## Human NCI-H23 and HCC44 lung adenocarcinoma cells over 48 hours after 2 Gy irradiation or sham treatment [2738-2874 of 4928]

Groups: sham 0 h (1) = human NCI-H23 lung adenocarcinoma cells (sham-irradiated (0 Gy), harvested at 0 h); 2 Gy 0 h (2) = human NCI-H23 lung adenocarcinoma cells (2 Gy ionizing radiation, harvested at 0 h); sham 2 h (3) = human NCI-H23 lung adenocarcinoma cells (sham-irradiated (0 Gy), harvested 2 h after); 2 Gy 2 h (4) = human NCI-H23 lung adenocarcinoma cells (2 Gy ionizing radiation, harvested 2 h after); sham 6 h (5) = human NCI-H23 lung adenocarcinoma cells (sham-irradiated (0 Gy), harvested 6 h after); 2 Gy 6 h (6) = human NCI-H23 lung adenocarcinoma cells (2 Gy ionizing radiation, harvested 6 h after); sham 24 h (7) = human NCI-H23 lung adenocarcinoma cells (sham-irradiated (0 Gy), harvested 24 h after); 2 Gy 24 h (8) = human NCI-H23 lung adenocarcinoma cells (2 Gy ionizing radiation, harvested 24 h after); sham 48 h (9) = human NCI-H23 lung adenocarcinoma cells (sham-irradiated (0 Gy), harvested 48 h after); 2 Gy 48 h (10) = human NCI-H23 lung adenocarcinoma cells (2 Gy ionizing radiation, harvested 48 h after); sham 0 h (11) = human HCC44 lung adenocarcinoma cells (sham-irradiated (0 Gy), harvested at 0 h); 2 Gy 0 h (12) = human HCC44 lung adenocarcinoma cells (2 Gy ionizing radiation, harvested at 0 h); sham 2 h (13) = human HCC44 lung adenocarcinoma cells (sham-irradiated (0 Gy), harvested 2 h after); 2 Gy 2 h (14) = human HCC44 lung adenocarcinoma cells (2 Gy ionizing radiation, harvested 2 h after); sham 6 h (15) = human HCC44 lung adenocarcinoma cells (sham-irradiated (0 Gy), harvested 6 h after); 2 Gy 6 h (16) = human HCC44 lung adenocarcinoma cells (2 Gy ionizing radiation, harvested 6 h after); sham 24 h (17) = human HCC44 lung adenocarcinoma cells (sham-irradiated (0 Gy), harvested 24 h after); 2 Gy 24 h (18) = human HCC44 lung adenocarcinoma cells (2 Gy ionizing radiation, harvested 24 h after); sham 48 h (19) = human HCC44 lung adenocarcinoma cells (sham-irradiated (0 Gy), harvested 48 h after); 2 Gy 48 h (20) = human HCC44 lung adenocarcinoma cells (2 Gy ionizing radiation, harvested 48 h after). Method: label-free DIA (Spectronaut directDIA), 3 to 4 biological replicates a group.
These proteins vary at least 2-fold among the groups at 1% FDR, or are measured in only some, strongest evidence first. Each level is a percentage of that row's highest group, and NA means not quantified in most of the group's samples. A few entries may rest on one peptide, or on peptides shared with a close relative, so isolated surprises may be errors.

gene,accession,protein_name,sham 0 h (1),2 Gy 0 h (2),sham 2 h (3),2 Gy 2 h (4),sham 6 h (5),2 Gy 6 h (6),sham 24 h (7),2 Gy 24 h (8),sham 48 h (9),2 Gy 48 h (10),sham 0 h (11),2 Gy 0 h (12),sham 2 h (13),2 Gy 2 h (14),sham 6 h (15),2 Gy 6 h (16),sham 24 h (17),2 Gy 24 h (18),sham 48 h (19),2 Gy 48 h (20)
MRPL37,Q9BZE1,Large ribosomal subunit protein mL37,73,71,50,65,67,56,50,53,49,42,100,96,82,81,76,86,73,85,77,98
SBNO1,A3KN83,Protein strawberry notch homolog 1,74,65,94,95,84,94,88,97,86,100,39,40,58,56,51,51,58,45,43,35
SDC1,P18827,Syndecan-1,30,42,42,35,41,36,41,34,31,30,44,51,49,58,61,59,74,87,100,82
ASS1,P00966,Argininosuccinate synthase,60,68,76,58,57,69,64,73,83,100,26,53,41,52,45,46,41,41,54,44
HUWE1,Q7Z6Z7,E3 ubiquitin-protein ligase HUWE1,45,43,68,60,49,67,74,87,100,100,37,30,49,44,49,46,67,40,53,38
LIMD1,Q9UGP4,LIM domain-containing protein 1,70,81,96,93,85,97,100,96,100,97,37,46,63,60,49,51,56,52,55,66
NGLY1,Q96IV0,Peptide-N(4)-(N-acetyl-beta-glucosaminyl)asparagine amidase,44,42,57,49,51,48,53,55,60,74,73,70,97,68,84,92,100,81,94,91
SMUG1,Q53HV7,Single-strand selective monofunctional uracil DNA glycosylase,72,63,77,79,78,85,69,79,100,100,35,NA,31,48,31,41,37,22,45,41
PLPBP,O94903,Pyridoxal phosphate homeostasis protein,71,69,75,84,72,80,81,78,88,100,48,44,46,47,49,48,52,48,58,55
ARHGAP11A,Q6P4F7,Rho GTPase-activating protein 11A,100,69,61,70,94,67,68,68,48,43,47,34,32,41,26,58,26,42,33,27
BLTP3B,A0JNW5,Bridge-like lipid transfer protein family member 3B,64,67,80,73,77,81,77,98,99,100,40,42,67,56,48,55,52,48,40,54
CD38,P28907,ADP-ribosyl cyclase/cyclic ADP-ribose hydrolase 1,32,35,24,26,24,35,39,57,31,19,10,15,31,34,28,28,45,59,100,83
EHBP1L1,Q8N3D4,EH domain-binding protein 1-like protein 1,54,58,50,52,53,58,51,51,42,45,84,100,68,69,84,83,80,86,77,65
TMEM65,Q6PI78,Transmembrane protein 65,45,50,35,31,35,34,40,36,53,50,92,83,66,78,83,77,78,75,100,80
YIPF6,Q96EC8,Protein YIPF6,94,100,84,85,93,85,94,86,84,94,58,58,46,53,47,52,48,46,56,57
MRPL35,Q9NZE8,Large ribosomal subunit protein bL35m,62,58,43,52,58,47,48,44,45,34,90,85,82,68,71,80,72,83,72,100
NUP210,Q8TEM1,Nuclear pore membrane glycoprotein 210,69,65,47,55,60,50,55,46,43,33,84,85,58,74,85,72,66,86,87,100
DRAP1,Q14919,Dr1-associated corepressor,63,62,82,63,58,81,86,75,88,100,31,30,36,37,40,36,57,33,49,39
CRIPT,Q9P021,Cysteine-rich PDZ-binding protein,89,94,100,72,76,70,67,45,25,30,54,47,53,60,64,60,60,56,57,53
SENP3,Q9H4L4,Sentrin-specific protease 3,100,81,73,72,81,64,80,66,62,48,42,41,31,38,37,30,42,58,45,41
SYPL1,Q16563,Synaptophysin-like protein 1,50,60,51,46,47,45,50,46,43,45,76,87,67,71,75,72,78,77,100,87
HEATR1,Q9H583,HEAT repeat-containing protein 1,100,74,75,71,73,72,74,68,55,53,58,59,56,56,56,57,48,57,41,51
LLGL1,Q15334,Lethal(2) giant larvae protein homolog 1,41,43,39,47,52,42,49,55,73,60,69,69,58,63,61,61,72,78,80,100
BMP1,P13497,Bone morphogenetic protein 1,13,17,32,48,8,19,8,21,43,NA,79,100,70,81,75,83,52,87,46,51
ARFGEF1,Q9Y6D6,Brefeldin A-inhibited guanine nucleotide-exchange protein 1,63,65,82,77,64,83,81,88,100,100,38,30,59,42,41,48,66,48,59,47
PPP6C,O00743,Serine/threonine-protein phosphatase 6 catalytic subunit,60,58,85,70,61,79,84,95,100,99,37,33,35,34,37,33,55,34,39,34
C1GALT1C1,Q96EU7,C1GALT1-specific chaperone 1,75,74,52,59,58,59,55,52,47,44,100,93,91,95,89,99,84,95,74,89
MRPL32,Q9BYC8,Large ribosomal subunit protein bL32m,66,76,54,62,74,53,56,57,46,39,100,88,90,84,74,87,71,76,82,93
NBDY,A0A0U1RRE5,Negative regulator of P-body association,87,67,66,55,37,64,70,90,74,100,21,36,NA,53,19,12,37,20,32,26
PATJ,Q8NI35,InaD-like protein,89,96,67,80,92,87,100,100,92,78,NA,NA,NA,56,NA,NA,NA,25,NA,39
RAB3GAP1,Q15042,Rab3 GTPase-activating protein catalytic subunit,74,70,85,88,74,88,82,96,97,100,43,45,54,46,47,46,56,45,46,40
UBL7,Q96S82,Ubiquitin-like protein 7,74,67,99,84,72,96,96,99,90,100,33,42,40,36,44,36,55,28,41,34
SARS2,Q9NP81,"Serine--tRNA ligase, mitochondrial",64,61,44,56,58,48,46,46,52,42,93,93,80,81,80,81,76,84,86,100
ARHGEF17,Q96PE2,Rho guanine nucleotide exchange factor 17,88,86,85,85,92,90,100,86,99,94,44,40,25,40,55,38,38,45,51,45
PGAM5,Q96HS1,"Serine/threonine-protein phosphatase PGAM5, mitochondrial",94,98,73,90,100,78,72,76,65,59,66,63,57,67,54,54,47,55,35,51
MTX3,Q5HYI7,Metaxin-3,100,94,69,82,93,74,74,72,62,55,45,43,50,54,40,45,43,49,40,50
ZNHIT6,Q9NWK9,Box C/D snoRNA protein 1,65,66,76,84,74,71,60,64,36,51,82,65,100,80,92,100,79,73,56,60
TXNDC11,Q6PKC3,Thioredoxin domain-containing protein 11,57,47,39,40,42,44,46,43,43,49,96,91,100,90,85,94,79,87,88,83
ERAL1,O75616,"GTPase Era, mitochondrial",73,64,52,64,67,53,48,51,48,43,99,94,84,82,82,86,73,89,78,100
MED15,Q96RN5,Mediator of RNA polymerase II transcription subunit 15,48,56,56,42,45,44,48,43,46,48,67,62,67,73,78,76,75,68,100,80
ACSS2,Q9NR19,"Acetyl-coenzyme A synthetase, cytoplasmic",21,21,32,34,26,34,32,44,52,61,100,NA,55,64,98,63,39,98,98,48
RPUSD2,Q8IZ73,Pseudouridylate synthase RPUSD2,53,49,74,67,58,69,83,87,98,100,45,30,57,54,51,51,44,38,47,50
TPGS1,Q6ZTW0,Tubulin polyglutamylase complex subunit 1,61,59,100,100,78,88,64,75,61,51,NA,NA,36,37,28,35,37,40,NA,18
VPS4B,O75351,Vacuolar protein sorting-associated protein 4B,80,79,100,95,87,100,94,99,96,97,54,57,46,48,53,47,61,45,43,42
AASDH,Q4L235,Beta-alanine-activating enzyme,31,23,43,32,34,44,41,57,73,100,NA,NA,28,30,24,22,32,13,17,16
DPY19L1,A0A1B0GW05,Dpy-19 like C-mannosyltransferase 1,53,53,42,51,54,41,44,44,48,45,100,97,96,85,89,87,79,90,64,87
LSM2,Q9Y333,U6 snRNA-associated Sm-like protein LSm2,68,67,87,74,71,93,100,94,86,86,37,43,47,49,51,47,65,54,61,46
MAML1,Q92585,Mastermind-like protein 1,41,42,60,46,44,57,50,38,22,37,77,73,82,66,99,100,72,65,99,55
F10,P00742,Coagulation factor X,47,42,41,39,39,33,35,29,33,32,89,100,64,61,74,63,36,52,37,36
NT5C,Q8TCD5,"5'(3')-deoxyribonucleotidase, cytosolic type",47,45,54,56,45,73,54,70,100,81,25,NA,33,27,19,18,47,33,38,37
MTA2,O94776,Metastasis-associated protein MTA2,65,54,44,44,48,37,46,40,41,32,100,86,74,79,87,76,70,80,59,59
MAP2K4,P45985,Dual specificity mitogen-activated protein kinase kinase 4,75,75,89,91,72,95,92,99,100,98,46,58,71,48,61,50,65,39,32,41
HHIPL2,Q6UWX4,HHIP-like protein 2,16,NA,20,16,10,NA,NA,24,11,NA,79,60,82,85,70,78,67,100,68,82
ADAM19,Q9H013,Disintegrin and metalloproteinase domain-containing protein 19,NA,NA,NA,NA,NA,NA,NA,NA,NA,NA,100,86,83,87,86,98,51,56,43,50
UCHL1,P09936,Ubiquitin carboxyl-terminal hydrolase isozyme L1,25,29,39,36,27,41,40,42,54,53,63,62,52,56,73,59,100,56,91,58
USP48,Q86UV5,Ubiquitin carboxyl-terminal hydrolase 48,89,79,77,78,73,76,76,72,40,43,88,80,100,97,100,100,84,96,83,76
TP53RK,Q96S44,EKC/KEOPS complex subunit TP53RK,61,61,80,82,74,78,76,94,86,100,37,42,46,40,47,41,47,32,38,31
COPS3,Q9UNS2,COP9 signalosome complex subunit 3,72,69,87,76,70,92,89,89,94,100,40,40,45,50,52,51,59,44,51,41
PRELID1,Q9Y255,"PRELI domain-containing protein 1, mitochondrial",77,76,58,75,80,67,59,57,34,41,84,79,80,80,78,100,70,73,60,66
SLC35C2,Q9NQQ7,Solute carrier family 35 member C2,100,89,70,72,82,86,80,72,82,61,42,48,41,51,42,36,34,38,36,43
OXCT1,P55809,"Succinyl-CoA:3-ketoacid coenzyme A transferase 1, mitochondrial",56,53,39,48,50,45,40,44,46,44,81,81,72,74,73,71,73,75,84,100
ACYP1,P07311,Acylphosphatase-1,49,50,55,52,55,60,70,67,100,79,34,32,35,37,46,38,66,44,69,62
TM7SF3,Q9NS93,Transmembrane 7 superfamily member 3,100,99,87,72,85,82,67,68,36,44,69,75,60,64,64,64,58,56,61,54
PPFIBP1,Q86W92,Liprin-beta-1,89,100,80,82,92,79,77,82,87,75,52,58,44,53,45,47,44,49,45,48
POP5,Q969H6,Ribonuclease P/MRP protein subunit POP5,75,63,93,86,86,87,97,100,92,88,42,44,55,56,55,60,49,54,48,41
MRPL15,Q9P015,Large ribosomal subunit protein uL15m,67,62,46,62,62,48,49,50,45,40,92,100,82,82,75,87,71,75,73,94
SLC44A2,Q8IWA5,Choline transporter-like protein 2,32,34,31,29,31,31,39,36,38,46,38,55,32,45,45,36,49,59,100,75
AAAS,Q9NRG9,Aladin,100,92,75,71,87,74,86,72,72,67,72,61,53,65,61,56,49,61,48,50
ARHGAP21,Q5T5U3,Rho GTPase-activating protein 21,41,45,54,61,49,47,44,44,46,43,100,90,97,75,93,84,81,84,94,96
ACACA,Q13085,Acetyl-CoA carboxylase 1,36,34,48,52,41,50,47,55,58,65,45,47,77,50,52,62,100,60,96,82
CDCA7L,Q96GN5,Cell division cycle-associated 7-like protein,78,96,74,81,86,64,56,53,NA,25,59,100,31,53,45,44,NA,61,16,26
CLUH,A0A494C0R8,Clustered mitochondria protein homolog,65,61,97,90,78,87,88,88,79,100,32,33,73,61,51,57,51,43,47,46
CHID1,Q9BWS9,Chitinase domain-containing protein 1,59,52,43,48,53,46,48,46,66,58,95,86,92,79,89,88,81,98,89,100
MYOF,Q9NZM1,Myoferlin,58,61,46,54,58,51,46,50,57,50,96,100,83,80,79,84,77,82,70,85
NSMAF,Q92636,Protein FAN,21,18,41,30,27,25,43,38,48,62,36,66,100,49,66,70,90,72,82,73
MRPS18A,Q9NVS2,Large ribosomal subunit protein mL66,81,85,61,72,78,61,60,58,54,45,93,91,83,87,81,83,82,89,91,100
NUDT4,Q9NZJ9,Diphosphoinositol polyphosphate phosphohydrolase 2,58,64,81,79,76,83,86,100,99,93,38,42,35,30,41,39,52,33,43,36
BHLHE40,O14503,Class E basic helix-loop-helix protein 40,41,47,100,61,46,40,46,40,28,30,33,29,63,74,37,32,22,28,31,26
GTPBP8,Q8N3Z3,GTP-binding protein 8,89,79,56,72,79,59,56,54,37,41,100,80,80,88,71,84,66,83,63,79
RNF2,Q99496,E3 ubiquitin-protein ligase RING2,63,50,45,50,42,43,41,40,42,35,96,85,88,88,89,89,74,100,67,71
CPNE7,Q9UBL6,Copine-7,64,74,63,74,53,68,79,77,87,100,12,35,27,29,17,21,21,30,30,27
COPS7B,Q9H9Q2,COP9 signalosome complex subunit 7b,53,52,70,67,55,83,78,85,97,100,20,21,26,25,25,27,38,22,30,26
WDR55,Q9H6Y2,WD repeat-containing protein 55,80,54,80,78,74,77,98,100,89,87,36,35,37,38,48,41,51,39,43,34
UBXN1,Q04323,UBX domain-containing protein 1,66,68,96,79,69,90,89,90,95,100,37,36,44,50,46,41,75,41,73,55
AVEN,Q9NQS1,Cell death regulator Aven,35,43,44,52,41,57,47,53,48,59,73,70,85,78,91,93,100,82,95,76
IGFBP2,P18065,Insulin-like growth factor-binding protein 2,65,93,60,51,57,57,66,46,46,57,99,100,64,67,88,56,31,51,29,24
JARID2,Q92833,Protein Jumonji,33,27,31,72,28,32,35,31,24,NA,100,68,95,66,79,96,78,75,26,64
MICALL1,Q8N3F8,MICAL-like protein 1,52,58,56,54,54,48,55,51,49,54,85,97,87,84,89,91,80,79,100,90
MST1,P26927,Hepatocyte growth factor-like protein,39,41,23,31,29,35,28,25,17,34,100,78,55,39,60,68,35,49,25,39
RCC1,P18754,Regulator of chromosome condensation,100,45,33,38,37,33,38,35,23,27,54,53,30,29,48,35,22,37,18,18
CDC27,P30260,Cell division cycle protein 27 homolog,100,80,76,79,66,71,71,65,40,46,89,76,81,77,85,85,65,63,44,42
OLR1,P78380,Oxidized low-density lipoprotein receptor 1,90,100,92,89,81,79,52,47,25,27,NA,NA,NA,NA,NA,NA,NA,NA,NA,NA
AMOTL1,Q8IY63,Angiomotin-like protein 1,39,35,29,54,20,31,42,40,45,31,90,100,75,79,77,89,74,87,54,47
POLR2I,P36954,DNA-directed RNA polymerase II subunit RPB9,100,46,61,51,44,58,68,48,22,17,48,64,34,36,42,31,35,41,36,23
SLC22A4,Q9H015,Solute carrier family 22 member 4,15,10,44,60,13,10,11,6,22,NA,100,75,83,95,85,78,39,51,34,58
GPN3,Q9UHW5,GPN-loop GTPase 3,63,65,85,74,70,70,80,89,100,96,55,23,50,34,37,37,46,37,29,48
ZC3H7A,Q8IWR0,Zinc finger CCCH domain-containing protein 7A,53,54,53,64,53,55,50,54,37,43,82,86,97,80,86,94,77,100,69,73
IRAK2,O43187,Interleukin-1 receptor-associated kinase-like 2,NA,18,35,32,NA,NA,NA,22,NA,57,63,34,100,72,83,71,48,56,54,45
HCFC2,Q9Y5Z7,Host cell factor 2,100,71,78,68,74,62,69,65,68,60,40,42,43,44,49,46,39,35,28,34
SOS1,Q07889,Son of sevenless homolog 1,73,67,85,84,85,94,82,93,100,87,35,35,61,54,58,64,71,60,65,58
LIF,P15018,Leukemia inhibitory factor,63,99,90,72,64,61,86,71,100,100,NA,NA,NA,23,NA,10,NA,NA,NA,NA
EIF5,P55010,Eukaryotic translation initiation factor 5,39,46,58,50,38,55,42,44,43,50,71,74,82,70,80,71,100,66,94,71
SAMD9,Q5K651,Sterile alpha motif domain-containing protein 9,28,72,19,46,15,19,24,25,53,22,75,83,84,68,69,67,89,100,83,96
CPA1/CPB1,P15085,Carboxypeptidase A1,45,39,52,29,33,43,33,26,21,19,70,65,87,63,86,100,52,67,55,43
EOGT,Q5NDL2,EGF domain-specific O-linked N-acetylglucosamine transferase,66,62,48,58,62,59,50,53,56,52,90,95,96,97,91,97,86,90,90,100
SEC61B,P60468,Protein transport protein Sec61 subunit beta,54,55,60,44,52,49,48,43,41,44,80,75,71,76,84,84,80,84,100,89
TMED4,Q7Z7H5,Transmembrane emp24 domain-containing protein 4,93,100,80,77,85,84,84,83,100,100,50,50,51,56,55,56,46,52,62,60
STEAP3,Q658P3,Metalloreductase STEAP3,98,95,75,83,92,84,83,86,100,97,63,62,52,57,57,58,51,51,49,56
TBC1D10A,Q9BXI6,TBC1 domain family member 10A,47,55,39,49,55,50,50,45,70,57,63,82,68,76,83,72,83,98,95,100
MRPL18,Q9H0U6,Large ribosomal subunit protein uL18m,70,68,53,60,63,52,55,56,50,42,100,92,82,80,80,81,81,86,82,99
UBR5,O95071,E3 ubiquitin-protein ligase UBR5,42,43,69,72,53,71,78,95,98,100,31,23,50,41,39,38,55,30,37,32
SLC1A3,P43003,Excitatory amino acid transporter 1,74,100,66,60,68,80,73,74,50,49,NA,NA,NA,NA,NA,NA,15,NA,31,33
PCDH12,Q9NPG4,Protocadherin-12,NA,22,NA,25,26,NA,18,33,NA,NA,53,78,37,49,64,52,70,80,100,63
ADD1,P35611,Alpha-adducin,46,49,55,54,47,60,69,70,86,73,48,44,54,55,58,53,86,74,100,91
ITGB1,P05556,Integrin beta-1,42,48,44,40,41,40,44,43,48,45,83,91,72,79,89,87,84,84,100,83
VPS8,Q8N3P4,Vacuolar protein sorting-associated protein 8 homolog,44,53,59,72,57,61,67,69,89,91,56,56,100,88,75,86,90,86,91,98
CANT1,Q8WVQ1,Soluble calcium-activated nucleotidase 1,84,77,52,63,71,57,44,53,47,43,100,93,86,87,83,78,63,71,59,71
CCN1,O00622,CCN family member 1,52,63,41,58,44,33,37,34,26,23,97,100,68,56,75,63,47,69,39,50
INTS13,Q9NVM9,Integrator complex subunit 13,100,78,88,72,73,76,77,76,72,69,61,54,55,64,61,60,52,55,41,43
ZNF22,P17026,Zinc finger protein 22,NA,NA,NA,100,NA,NA,NA,9,NA,NA,59,70,65,44,57,46,80,56,51,75
COA3,Q9Y2R0,"Cytochrome c oxidase assembly factor 3 homolog, mitochondrial",73,84,63,60,65,61,60,51,43,47,100,81,80,83,92,84,93,96,99,88
NR1D1,P20393,Nuclear receptor subfamily 1 group D member 1,21,NA,NA,29,23,19,22,NA,43,35,42,43,100,73,76,78,53,65,39,53
DNAJA3,Q96EY1,"DnaJ homolog subfamily A member 3, mitochondrial",66,63,47,57,52,47,50,48,44,38,89,88,84,86,85,81,75,100,62,65
AKT1S1,Q96B36,Proline-rich AKT1 substrate 1,38,31,60,46,47,54,53,47,46,52,58,78,60,76,91,78,87,64,100,69
AHNAK,Q09666,Neuroblast differentiation-associated protein AHNAK,47,56,45,38,45,40,40,36,36,43,69,73,53,60,69,70,68,73,100,77
SMARCA4,P51532,SWI/SNF-related matrix-associated actin-dependent regulator of chromatin subfamily A member 4,12,31,20,19,8,24,19,26,17,NA,76,100,35,43,64,42,47,58,35,33
APLP2,Q06481,Amyloid beta precursor like protein 2,50,57,43,42,47,50,48,52,60,59,75,78,67,69,76,75,78,85,100,94
PDP2,Q9P2J9,"[Pyruvate dehydrogenase [acetyl-transferring]]-phosphatase 2, mitochondrial",58,49,25,35,38,39,38,42,32,41,85,91,74,73,80,77,58,72,79,100
TEFM,Q96QE5,"Transcription elongation factor, mitochondrial",66,69,43,53,63,48,50,50,47,46,100,84,91,87,85,100,75,96,78,98
FEN1,P39748,Flap endonuclease 1,55,56,53,52,55,54,50,50,52,51,100,89,95,83,88,96,84,86,81,88
LEMD3,Q9Y2U8,Inner nuclear membrane protein Man1,100,71,68,64,61,59,62,52,47,39,69,59,52,59,65,57,44,52,33,34
NDUFA13,Q9P0J0,NADH dehydrogenase [ubiquinone] 1 alpha subcomplex subunit 13,65,68,45,56,62,52,44,45,39,40,94,100,85,79,78,87,83,96,80,94
PCDHGA11,Q9Y5H2,Protocadherin gamma-A11,9,14,7,9,12,13,14,20,14,18,32,15,52,28,19,44,59,26,100,49
RTN1,Q16799,Reticulon-1,56,74,71,55,57,67,61,61,100,99,NA,NA,NA,39,NA,NA,22,22,NA,NA
UQCRH,P07919,"Cytochrome b-c1 complex subunit 6, mitochondrial",79,100,87,62,72,78,79,77,63,65,42,48,34,42,41,37,40,43,48,38
DAXX,Q9UER7,Death domain-associated protein 6,74,72,100,67,70,73,80,70,88,90,43,41,47,49,51,43,49,49,59,48
EML3,Q32P44,Echinoderm microtubule-associated protein-like 3,66,66,77,91,74,79,93,90,100,93,46,45,60,55,49,41,50,42,51,49